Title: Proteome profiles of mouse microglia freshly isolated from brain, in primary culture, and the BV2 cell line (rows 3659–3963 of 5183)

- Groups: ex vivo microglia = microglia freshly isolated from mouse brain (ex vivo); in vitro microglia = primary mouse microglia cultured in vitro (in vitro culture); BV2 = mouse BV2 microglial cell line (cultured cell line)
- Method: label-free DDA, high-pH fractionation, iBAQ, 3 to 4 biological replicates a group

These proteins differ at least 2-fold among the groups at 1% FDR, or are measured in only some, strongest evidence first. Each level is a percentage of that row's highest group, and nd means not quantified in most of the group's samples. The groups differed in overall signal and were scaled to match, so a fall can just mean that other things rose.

Symbol	Protein	ex vivo microglia	in vitro microglia	BV2
Kpna6	Importin subunit alpha-7	100	32	38
Papola	Poly(A) polymerase alpha	100	27	57
Xrn2	5'-3' exoribonuclease 2	100	31	41
Mccc2	Methylcrotonoyl-CoA carboxylase beta chain, mitochondrial	80	35	100
Apobr	Apolipoprotein B receptor	35	70	100
Sra1	Steroid receptor RNA activator 1	23	100	45
Nat9	Alpha/beta-tubulin-N-acetyltransferase 9	58	17	100
Slc38a2	Sodium-coupled neutral amino acid symporter 2	16	30	100
Sdad1	Protein SDA1 homolog	41	22	100
Ddi2	Protein DDI1 homolog 2	35	100	46
Gnl1	Guanine nucleotide-binding protein-like 1	26	83	100
Mtap	S-methyl-5'-thioadenosine phosphorylase	35	43	100
Mkrn1	E3 ubiquitin-protein ligase makorin-1	55	18	100
Pdia5	Protein disulfide-isomerase A5	100	31	35
Prkcd	Protein kinase C delta type	95	100	36
Taco1	Translational activator of cytochrome c oxidase 1	52	29	100
Rangap1	Ran GTPase-activating protein 1	100	33	46
Bag1	BAG family molecular chaperone regulator 1	100	45	25
Svil	Supervillin	24	100	91
Stab1	Stabilin-1	28	100	nd
Abitram	Protein Abitram	77	34	100
Slco2b1	Solute carrier organic anion transporter family member 2B1	100	27	nd
Amz1	Archaemetzincin-1	21	nd	100
Zmat3	Zinc finger matrin-type protein 3	100	17	88
Dpcd	Protein DPCD	25	65	100
Adap1	ArfGAP with dual PH domains 1	31	100	59
Ppp1r2	Protein phosphatase inhibitor 2	100	28	53
Prkar2b	cAMP-dependent protein kinase type II-beta regulatory subunit	18	65	100
Brd2	Bromodomain-containing protein 2	100	23	28
Copb2	Coatomer subunit beta'	35	100	71
Timm22	Mitochondrial import inner membrane translocase subunit Tim22	25	30	100
Eif3l	Eukaryotic translation initiation factor 3 subunit L	40	100	99
Polr1f	DNA-directed RNA polymerase I subunit RPA43	100	29	86
Ppp1r35	Protein phosphatase 1 regulatory subunit 35	100	19	36
Rab7a	Ras-related protein Rab-7a	36	100	55
Nfyb	Nuclear transcription factor Y subunit beta	100	24	33
Eea1	Early endosome antigen 1	38	100	37
Serpinb9	Leukocyte elastase inhibitor	37	100	37
Prpf19	Pre-mRNA-processing factor 19	100	33	49
Sf3b1	Splicing factor 3B subunit 1	100	42	32
Ube2i	SUMO-conjugating enzyme UBC9	100	25	36
Nup107	Nuclear pore complex protein Nup107	100	30	58
Klhl42	Kelch-like protein 42	16	55	100
Sgk3	Serine/threonine-protein kinase Sgk3	84	100	25
Bfar	Bifunctional apoptosis regulator	92	100	22
Cuedc2	CUE domain-containing protein 2	45	18	100
Fhip2a	FHF complex subunit HOOK interacting protein 2A	25	100	81
Hip1	Huntingtin-interacting protein 1	21	27	100
Pcbp1	Poly(rC)-binding protein 1	100	33	53
Ankrd17	Ankyrin repeat domain-containing protein 17	31	26	100
Neurl2	Neuralized-like protein 2	nd	19	100
Upf3b	UPF3 regulator of nonsense transcripts homolog B (yeast)	49	25	100
Tapt1	Transmembrane anterior posterior transformation protein 1	100	90	28
Prkar1a	cAMP-dependent protein kinase type I-alpha regulatory subunit	38	100	44
Dap	Death-associated protein 1	13	27	100
Nipsnap2	Protein NipSnap homolog 2	100	66	27
Gstt2	Glutathione S-transferase theta-2	100	37	21
Capzb	F-actin-capping protein subunit beta	68	100	38
Tmcc1	Transmembrane and coiled-coil domains protein 1	20	100	23
Dhx15	ATP-dependent RNA helicase DHX15	100	41	37
Vav1	Proto-oncogene vav	79	100	38
Stx4	Syntaxin-4	32	100	52
Cep112	Centrosomal protein of 112 kDa	89	100	13
Mief1	Mitochondrial dynamics protein MID51	17	57	100
Khk	Ketohexokinase	100	27	19
Adss1	Adenylosuccinate synthetase isozyme 1	30	100	48
Ptpmt1	Phosphatidylglycerophosphatase and protein-tyrosine phosphatase 1	22	36	100
Snx27	Sorting nexin-27	32	88	100
Dph1	2-(3-amino-3-carboxypropyl)histidine synthase subunit 1	13	33	100
Cars1	Cysteine--tRNA ligase, cytoplasmic	35	90	100
Lsm2	U6 snRNA-associated Sm-like protein LSm2	100	25	79
Dhx38	Pre-mRNA-splicing factor ATP-dependent RNA helicase PRP16	100	29	50
Stx17	Syntaxin-17	23	81	100
B4galt5	Beta-1,4-galactosyltransferase 5	27	100	22
Fhl3	Four and a half LIM domains protein 3	100	43	28
Sephs1	Selenide, water dikinase 1	100	34	50
Rab6a	Ras-related protein Rab-6A	61	100	35
Ikbkb	Inhibitor of nuclear factor kappa-B kinase subunit beta	34	100	57
Pcyt2	Ethanolamine-phosphate cytidylyltransferase	27	50	100
Serf2	Small EDRK-rich factor 2	100	14	49
Erc1	ELKS/Rab6-interacting/CAST family member 1	15	76	100
Eif2b1	Translation initiation factor eIF2B subunit alpha	33	37	100
Tsr2	Pre-rRNA-processing protein TSR2 homolog	80	18	100
Fbl	rRNA 2'-O-methyltransferase fibrillarin	100	33	58
Malsu1	Mitochondrial assembly of ribosomal large subunit protein 1	16	nd	100
Rwdd4	RWD domain-containing protein 4	27	51	100
Psph	Phosphoserine phosphatase	31	20	100
Phaf1	Phagosome assembly factor 1	29	90	100
Znf516	Zinc finger protein 516	100	16	32
Arid3a	AT-rich interactive domain-containing protein 3A	100	28	35
Stoml2	Stomatin-like protein 2, mitochondrial	32	44	100
Dock10	Dedicator of cytokinesis protein 10	100	79	34
Rsl24d1	Probable ribosome biogenesis protein RLP24	28	42	100
Pla2g6	85/88 kDa calcium-independent phospholipase A2	nd	28	100
Bbc3	Bcl-2-binding component 3	100	nd	15
Nfatc3	Nuclear factor of activated T-cells, cytoplasmic 3	17	nd	100
Cul4b	Cullin-4B	69	33	100
Nop10	H/ACA ribonucleoprotein complex subunit 3	100	nd	36
Sgsm3	Small G protein signaling modulator 3	100	nd	19
Sugp1	SURP and G-patch domain-containing protein 1	100	22	71
Homer1	Homer protein homolog 1	19	44	100
Hspa2	Heat shock-related 70 kDa protein 2	100	58	26
Eif3a	Eukaryotic translation initiation factor 3 subunit A	42	86	100
Snx29	Sorting nexin-29	85	100	23
Wdr82	WD repeat-containing protein 82	100	28	26
Nup133	Nuclear pore complex protein Nup133	100	34	59
Hk3	Hexokinase-3	38	50	100
Srrm2	Serine/arginine repetitive matrix protein 2	100	40	32
Rcor1	REST corepressor 1	100	28	51
Pfkm	ATP-dependent 6-phosphofructokinase, muscle type	84	30	100
Pid1	PTB-containing, cubilin and LRP1-interacting protein	22	100	24
Cdc16	Cell division cycle protein 16 homolog	100	28	39
Atg16l2	Protein Atg16l2	nd	100	20
Gapvd1	GTPase-activating protein and VPS9 domain-containing protein 1	32	75	100
Ngp	Neutrophilic granule protein	100	15	nd
Irgq	Immunity-related GTPase family Q protein	15	21	100
Rcn1	Reticulocalbin-1	26	100	63
Ola1	Obg-like ATPase 1	37	55	100
Aida	Axin interactor, dorsalization-associated protein	29	100	19
Aoc3	Amine oxidase [copper-containing] 3	36	100	15
Coa6	Cytochrome c oxidase assembly factor 6 homolog	40	17	100
Polr3b	DNA-directed RNA polymerase III subunit RPC2	48	100	18
Tbck	TBC domain-containing protein kinase-like protein	100	32	38
Sh3pxd2a	SH3 and PX domain-containing protein 2A	100	29	28
Mrpl43	Large ribosomal subunit protein mL43	26	34	100
Snx2	Sorting nexin-2	40	100	87
Mapk8ip3	C-Jun-amino-terminal kinase-interacting protein 3	53	23	100
Atp6ap1	V-type proton ATPase subunit S1	25	100	58
Dnm1l	Dynamin-1-like protein	39	100	95
Wdr18	WD repeat-containing protein 18	100	34	66
Pgam5	Serine/threonine-protein phosphatase PGAM5, mitochondrial	34	57	100
Med31	Mediator of RNA polymerase II transcription subunit 31	100	nd	18
Dync1i2	Cytoplasmic dynein 1 intermediate chain 2	39	100	79
Pitpnb	Phosphatidylinositol transfer protein beta isoform	36	100	95
Trabd	TraB domain-containing protein	24	64	100
Nmral1	NmrA-like family domain-containing protein 1	100	50	21
Sord	Sorbitol dehydrogenase	49	36	100
Arfip1	Arfaptin-1	30	100	62
Pxn	Paxillin	98	100	37
Pip4p1	Type 1 phosphatidylinositol 4,5-bisphosphate 4-phosphatase	100	87	27
Tmed4	Transmembrane emp24 domain-containing protein 4	28	100	47
Elp1	Elongator complex protein 1	35	37	100
Polr2i	DNA-directed RNA polymerase II subunit RPB9	100	nd	26
Dnajc15	DnaJ homolog subfamily C member 15	nd	21	100
Ubqln2	Ubiquilin-2	32	82	100
Nipsnap1	Protein NipSnap homolog 1	33	21	100
Actbl2	Beta-actin-like protein 2	23	100	33
Clpx	ATP-dependent clpX-like chaperone, mitochondrial	25	40	100
Cmtm7	CKLF-like MARVEL transmembrane domain-containing protein 7	100	65	28
Nanp	N-acylneuraminate-9-phosphatase	18	26	100
Ddx19b	RNA helicase	19	47	100
Rpl4	Large ribosomal subunit protein uL4	34	46	100
Zcchc4	rRNA N(6)-adenosine-methyltransferase ZCCHC4	18	100	35
Sdf2	Stromal cell-derived factor 2	17	100	49
Nherf1	Na(+)/H(+) exchange regulatory cofactor NHE-RF1	37	100	97
Cfap20	Cilia- and flagella-associated protein 20	100	19	50
Mpc1	Mitochondrial pyruvate carrier 1	100	22	48
Tnfaip8	Tumor necrosis factor alpha-induced protein 8	64	100	30
Tubgcp5	Gamma-tubulin complex component 5	100	17	74
Zc3h7b	Zinc finger CCCH type containing 7B	100	26	15
Map2k6	Dual specificity mitogen-activated protein kinase kinase 6	100	52	31
Brox	BRO1 domain-containing protein BROX	54	100	34
Nfkbib	NF-kappa-B inhibitor beta	33	22	100
Cct8	T-complex protein 1 subunit theta	39	63	100
Gpr107	Protein GPR107	20	60	100
Paip1	Polyadenylate-binding protein-interacting protein 1	95	100	24
Cwf19l1	CWF19-like protein 1	100	30	42
Cdc27	Cell division cycle protein 27 homolog	100	25	67
Dbi	Acyl-CoA-binding protein	100	33	64
Pank3	Pantothenate kinase 3	19	58	100
Xpo4	Exportin-4	51	29	100
Nudt13	NAD(P)H pyrophosphatase NUDT13, mitochondrial	19	99	100
Basp1	Brain acid soluble protein 1	61	100	33
Cwc27	Spliceosome-associated protein CWC27 homolog	100	30	90
Nup43	Nucleoporin Nup43	98	29	100
Ints8	Integrator complex subunit 8	100	23	35
Mtmr10	Myotubularin-related protein 10	20	44	100
Ncl	Nucleolin	100	40	90
Kifap3	Kinesin-associated protein 3	25	84	100
Tubb5	Tubulin beta-5 chain	100	61	40
Anp32e	Acidic leucine-rich nuclear phosphoprotein 32 family member E	94	29	100
Slc5a6	Sodium-dependent multivitamin transporter	18	nd	100
Cx3cr1	CX3C chemokine receptor 1	100	24	nd
Trim47	E3 ubiquitin-protein ligase TRIM47	46	100	27
Kpnb1	Importin subunit beta-1	100	39	47
Wars2	Tryptophan--tRNA ligase, mitochondrial	24	38	100
Prpf18	Pre-mRNA-splicing factor 18	100	23	49
Zbtb11	Zinc finger and BTB domain-containing protein 11	100	nd	17
Acsl3	Fatty acid CoA ligase Acsl3	51	18	100
Rasa1	Ras GTPase-activating protein 1	32	100	57
Snap25	Synaptosomal-associated protein 25	100	18	nd
Abcf1	ATP-binding cassette sub-family F member 1	35	40	100
Fkbp9	Peptidyl-prolyl cis-trans isomerase FKBP9	27	100	85
Osbpl3	Oxysterol-binding protein-related protein 3	nd	100	27
Fubp3	Far upstream element (FUSE) binding protein 3	100	44	38
Polk	DNA polymerase kappa	24	nd	100
Pam16	Mitochondrial import inner membrane translocase subunit TIM16	20	29	100
Copa	Coatomer subunit alpha	40	100	74
Fdx2	Ferredoxin-2, mitochondrial	71	21	100
Med11	Mediator of RNA polymerase II transcription subunit 11	100	nd	24
Epm2aip1	EPM2A-interacting protein 1	37	21	100
Bap1	Ubiquitin carboxyl-terminal hydrolase BAP1	100	21	22
Sco1	Protein SCO1 homolog, mitochondrial	29	23	100
Nprl3	GATOR1 complex protein NPRL3	17	nd	100
Rab40c	Ras-related protein Rab-40C	nd	17	100
Pdcd10	Programmed cell death protein 10	41	100	29
Rab8a	Ras-related protein Rab-8A	36	100	39
Mtif2	Translation initiation factor IF-2, mitochondrial	22	20	100
Slc6a6	Sodium- and chloride-dependent taurine transporter	20	62	100
Ube2o	(E3-independent) E2 ubiquitin-conjugating enzyme UBE2O	27	57	100
Anapc1	Anaphase-promoting complex subunit 1	100	33	97
H2bc7/Hist1h2bp/H2bc12/…	Histone H2B type 1-F/J/L	100	nd	15
Lonp2	Lon protease homolog 2, peroxisomal	28	47	100
Clcn3	H(+)/Cl(-) exchange transporter 3	22	44	100
Dennd1c	DENN domain-containing protein 1C	97	100	24
Zswim8	Zinc finger SWIM domain-containing protein 8	25	100	90
Amacr	Alpha-methylacyl-CoA racemase	27	19	100
Frg1	Protein FRG1	100	22	32
Padi2	Protein-arginine deiminase type-2	100	42	nd
Cdkal1	Threonylcarbamoyladenosine tRNA methylthiotransferase	100	24	39
Gtpbp4	GTP-binding protein 4	100	32	60
Ecd	Protein ecdysoneless homolog	19	nd	100
Spryd4	SPRY domain-containing protein 4	20	62	100
Stip1	Stress-induced-phosphoprotein 1	36	71	100
Rab5b	Ras-related protein Rab-5B	97	100	35
Slc35f6	Solute carrier family 35 member F6	26	100	80
Add1	Alpha-adducin	100	54	34
Mrtfa	Myocardin-related transcription factor A	18	29	100
Pwp1	Periodic tryptophan protein 1 homolog	41	29	100
Cdkn1b	Cyclin-dependent kinase inhibitor 1B	100	42	nd
Pcnx3	Pecanex-like protein 3	nd	16	100
Zfyve27	Protrudin	21	100	92
Ube2q1	Ubiquitin-conjugating enzyme E2 Q1	28	29	100
Arhgef18	Rho guanine nucleotide exchange factor 18	27	100	46
Akt3	RAC-gamma serine/threonine-protein kinase	18	100	nd
Erp44	Endoplasmic reticulum resident protein 44	32	100	60
Elp2	Elongator complex protein 2	41	29	100
Glod4	Glyoxalase domain-containing protein 4	100	71	41
Dhrs7	Dehydrogenase/reductase SDR family member 7	64	100	28
Ywhae	14-3-3 protein epsilon	100	73	38
Csf2rb2	Interleukin-3 receptor class 2 subunit beta	nd	100	23
Esco1	N-acetyltransferase ESCO1	100	nd	21
Coq5	2-methoxy-6-polyprenyl-1,4-benzoquinol methylase, mitochondrial	21	26	100
Med19	Mediator of RNA polymerase II transcription subunit 19	100	19	72
Frmd8	FERM domain-containing protein 8	24	100	30
Secisbp2	Selenocysteine insertion sequence-binding protein 2	37	20	100
Cavin2	Caveolae-associated protein 2	16	100	nd
Stambpl1	AMSH-like protease	23	21	100
Ubxn4	UBX domain-containing protein 4	31	53	100
Sumo3	Small ubiquitin-related modifier 3	100	29	25
Kpna1	Importin subunit alpha-5	100	32	35
Tmem39b	Transmembrane protein 39B	100	nd	16
Alad	Delta-aminolevulinic acid dehydratase	29	65	100
Slc26a11	Sodium-independent sulfate anion transporter	21	100	85
Maob	Amine oxidase [flavin-containing] B	100	21	32
Klhl7	Kelch-like protein 7	100	nd	15
Strap	Serine-threonine kinase receptor-associated protein	39	68	100
Thop1	Thimet oligopeptidase	100	39	89
Ssrp1	FACT complex subunit SSRP1	100	39	56
Tnpo1	Transportin-1	82	39	100
Tmem254	Transmembrane protein 254	40	100	23
Micu1	Calcium uptake protein 1, mitochondrial	17	82	100
Dhx30	ATP-dependent RNA helicase DHX30	28	67	100
Nelfb	Negative elongation factor B	100	33	31
Omd	Osteomodulin	nd	100	15
Txndc16	Thioredoxin domain-containing protein 16	nd	17	100
H2-T23	H-2 class I histocompatibility antigen, D-37 alpha chain	32	100	21
Pelp1	Proline-, glutamic acid- and leucine-rich protein 1	100	28	75
Map4k4	Mitogen-activated protein kinase kinase kinase kinase 4	31	100	58
Exoc3	Exocyst complex component 3	29	100	69
Tmem143	Transmembrane protein 143	100	32	16
Fgd4	FYVE, RhoGEF and PH domain-containing protein 4	19	48	100
Mto1	5-taurinomethyluridine-[tRNA] synthase subunit MTO1, mitochondrial	19	nd	100
Bmi1	Polycomb complex protein BMI-1	100	41	20
Dsp	Desmoplakin	70	100	15
Alg12	Dol-P-Man:Man(7)GlcNAc(2)-PP-Dol alpha-1,6-mannosyltransferase	100	nd	23
Bcl7a	B-cell CLL/lymphoma 7 protein family member A	100	nd	18
Znf318	Zinc finger protein 318	100	nd	24
Iffo1	Non-homologous end joining factor IFFO1	100	nd	20
Lman2	Vesicular integral-membrane protein VIP36	41	80	100
Chchd6	MICOS complex subunit Mic25	33	27	100
Nars1	Asparagine--tRNA ligase, cytoplasmic	41	100	94
Abcd2	ATP-binding cassette sub-family D member 2	24	34	100
Nkap	NF-kappa-B-activating protein	100	25	35
Col12a1	Collagen alpha-1(XII) chain	nd	100	18
Dcxr	L-xylulose reductase	100	48	39
Rbm15	RNA-binding protein 15	100	31	53
Asl	Argininosuccinate lyase	50	100	36
Zfand5	AN1-type zinc finger protein 5	nd	18	100
Nup54	Nuclear pore complex protein Nup54	100	34	61
Dgkz	Diacylglycerol kinase zeta	33	100	95
Ppp6r1	Serine/threonine-protein phosphatase 6 regulatory subunit 1	100	70	33
Ece1	Endothelin-converting enzyme 1	17	100	30
Nenf	Neudesin	46	23	100
Actr3	Actin-related protein 3	39	100	41
Psmb5	Proteasome subunit beta type-5	35	100	67
Dtx4	E3 ubiquitin-protein ligase DTX4	100	18	nd
Ttc33	Tetratricopeptide repeat protein 33	100	19	78
Pea15	Astrocytic phosphoprotein PEA-15	100	31	26
Dars1	Aspartate--tRNA ligase, cytoplasmic	39	73	100
Ddx41	Probable ATP-dependent RNA helicase DDX41	100	28	46
Sh3gl1	Endophilin-A2	30	100	45
Trappc14	Trafficking protein particle complex subunit 14	29	100	21
Mob3c	MOB kinase activator 3C	100	nd	23
Pgrmc1	Membrane-associated progesterone receptor component 1	100	34	63